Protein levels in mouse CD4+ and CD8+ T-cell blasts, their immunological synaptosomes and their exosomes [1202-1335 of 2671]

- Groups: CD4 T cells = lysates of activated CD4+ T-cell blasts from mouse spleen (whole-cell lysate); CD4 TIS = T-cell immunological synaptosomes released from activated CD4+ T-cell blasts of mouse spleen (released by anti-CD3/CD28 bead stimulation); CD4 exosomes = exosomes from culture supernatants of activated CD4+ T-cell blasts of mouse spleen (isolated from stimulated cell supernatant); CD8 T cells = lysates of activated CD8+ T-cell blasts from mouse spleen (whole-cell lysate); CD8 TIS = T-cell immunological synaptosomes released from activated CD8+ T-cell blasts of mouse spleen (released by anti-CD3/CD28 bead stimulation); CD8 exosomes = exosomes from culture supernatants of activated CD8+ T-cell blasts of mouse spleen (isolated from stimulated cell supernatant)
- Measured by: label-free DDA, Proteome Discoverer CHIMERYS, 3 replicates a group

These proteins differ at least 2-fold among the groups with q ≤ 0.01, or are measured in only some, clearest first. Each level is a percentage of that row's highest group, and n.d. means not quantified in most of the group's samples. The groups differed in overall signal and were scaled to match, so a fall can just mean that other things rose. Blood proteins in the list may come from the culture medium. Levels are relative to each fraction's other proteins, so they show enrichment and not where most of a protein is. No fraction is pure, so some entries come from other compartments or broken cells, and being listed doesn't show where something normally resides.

Symbol,CD4 T cells,CD4 TIS,CD4 exosomes,CD8 T cells,CD8 TIS,CD8 exosomes
Acadl,97,18,5,100,14,9
Kiaa2013,34,n.d.,100,45,6,22
Naa25,79,19,4,100,5,82
Inpp5b,46,44,n.d.,100,11,66
Stk39,41,100,3,45,15,44
Eml4,15,41,100,13,94,11
Arhgap18,12,100,55,11,53,22
Atp10a,35,97,84,6,96,100
Tia1,85,n.d.,6,100,n.d.,n.d.
Aacs,72,100,8,59,48,37
Agfg1,38,24,100,42,19,12
Nudt21,77,8,18,68,13,100
Ripk3,31,100,4,37,66,17
Add1,42,100,13,24,94,15
Baz1a,83,n.d.,12,100,n.d.,39
Galnt2,8,n.d.,100,6,68,22
Kifc1,100,69,n.d.,80,88,9
Dnajc8,100,16,83,79,31,10
Rpl10a,95,20,43,100,44,51
Gtf2b,100,n.d.,4,69,4,n.d.
Xrcc1,9,n.d.,100,7,n.d.,n.d.
Tuba1c,97,52,21,100,34,62
Tln1,16,65,50,14,100,22
Nipsnap3b,100,n.d.,n.d.,52,9,n.d.
S100a11,7,8,93,12,100,20
Padi2,65,n.d.,12,100,5,63
Atp6v1h,76,75,8,76,36,100
Cd86,n.d.,100,48,5,45,15
Eif4a3,100,13,21,86,32,29
S100a6,10,n.d.,100,5,40,6
Gm12250,7,100,33,20,42,77
Dbnl,18,57,98,4,100,27
Prkag1,21,100,32,12,28,30
Evl,25,100,9,35,45,30
Tpd52l2,89,29,8,91,27,100
Gatad2b,9,37,37,9,22,100
Slc20a1,5,81,100,n.d.,85,31
Mtx1,16,16,100,13,48,6
Pum3,11,13,100,14,19,57
Mrpl49,98,100,3,96,5,95
Pabpc1,95,26,33,100,27,59
Grb2,11,78,94,11,100,50
Ahctf1,17,20,100,10,66,10
Carmil2,11,100,23,4,n.d.,18
Tuba4a,95,26,10,100,11,81
Tbc1d8b,21,20,38,10,22,100
Atrx,53,41,4,49,21,100
Vps33a,100,n.d.,4,92,20,18
Mob1b,11,100,30,14,61,40
Sash3,54,100,5,62,8,42
Dek,100,29,48,82,36,12
Uqcrc2,100,17,21,86,28,10
Tnfrsf26,5,100,31,4,97,30
Sla,5,100,32,7,41,39
Aimp1,86,13,32,100,40,10
Mlkl,5,38,100,8,18,18
Evi2a,n.d.,8,n.d.,3,2,100
Eif3c,97,19,47,100,39,81
Tubgcp2,10,58,100,12,25,52
Slc39a14,n.d.,17,n.d.,n.d.,3,100
Slc25a3,100,47,45,97,57,19
Vdac2,100,40,17,97,42,30
Cbfb,81,78,23,100,52,19
Actn1,14,100,5,6,32,9
Anapc5,14,100,74,11,60,7
Eml2,11,45,93,12,32,100
Kat2a,6,38,n.d.,8,8,100
Tgtp2,17,30,54,17,100,10
Naa40,10,39,100,10,15,84
Nipsnap2,15,100,8,21,n.d.,32
Rbm25,100,9,37,92,19,38
Psmb8,94,38,9,100,3,86
Cpsf2,34,100,8,28,11,83
Eif3j2,77,15,29,100,24,46
Rabepk,n.d.,32,5,16,n.d.,100
Crk,14,100,n.d.,13,79,29
Dock9,8,69,49,22,100,70
Havcr2,n.d.,n.d.,23,7,n.d.,100
Cert1,58,14,4,100,6,n.d.
Lair1,n.d.,14,46,n.d.,100,2
Cs,100,11,14,100,27,20
Emc3,99,12,4,100,6,25
Map4k1,11,100,10,15,32,26
Snrnp200,100,19,43,91,29,62
Glo1,13,29,100,11,79,15
Runx3,32,30,2,100,13,24
Snrpb,100,12,44,91,21,32
Cops7a,81,54,100,97,11,71
Arhgef39,17,94,n.d.,11,100,14
Hspa14,69,100,11,74,32,65
Dck,100,20,7,61,19,26
Rrp9,85,7,7,100,n.d.,n.d.
Pml,100,n.d.,n.d.,83,n.d.,8
Ppil1,33,100,9,34,23,5
Smarce1,88,60,7,100,10,21
Cnbp,78,23,4,100,16,16
Fmnl3,6,76,100,12,95,29
Sf3a2,100,14,22,95,19,18
Suv39h1,100,n.d.,6,45,n.d.,n.d.
Chek1,100,83,2,82,33,n.d.
Xpo1,100,34,15,86,35,85
Phb2,100,41,42,81,50,14
Sipa1l3,35,89,7,25,7,100
Sfpq,97,23,100,78,77,16
Trmt2a,42,25,3,47,7,100
Csnk2a2,27,2,21,40,14,100
Lman1,17,7,59,17,100,10
Tnk2,5,20,100,n.d.,17,15
Eno3,20,42,10,71,65,100
Eif2b5,100,n.d.,15,99,27,40
Septin1,100,88,13,84,47,31
Larp4,86,n.d.,8,100,13,9
Ctps1,31,100,54,39,10,19
Ruvbl1,83,15,14,92,20,100
Tmed5,14,31,85,14,100,13
Plrg1,61,9,79,57,100,13
Serbp1,100,9,24,96,21,13
Hells,100,13,n.d.,97,12,n.d.
Nsa2,100,n.d.,3,88,8,31
Rpl38,100,12,21,100,35,44
Gmps,90,23,5,100,30,46
Supt5h,100,21,35,94,10,73
Tnpo1,94,56,4,100,4,81
Rad51,100,17,20,75,6,29
Kif2c,96,17,11,100,12,n.d.
Rab21,12,44,80,11,51,100
Ube3a,11,23,100,10,98,11
Tes,15,42,58,16,100,14
Sdf2l1,56,n.d.,8,100,8,30
Hp1bp3,100,6,58,56,20,16
Mia3,14,100,n.d.,6,n.d.,n.d.
Shkbp1,26,100,3,12,60,66
Thumpd1,100,17,44,91,16,38
Ndrg1,10,100,23,7,6,34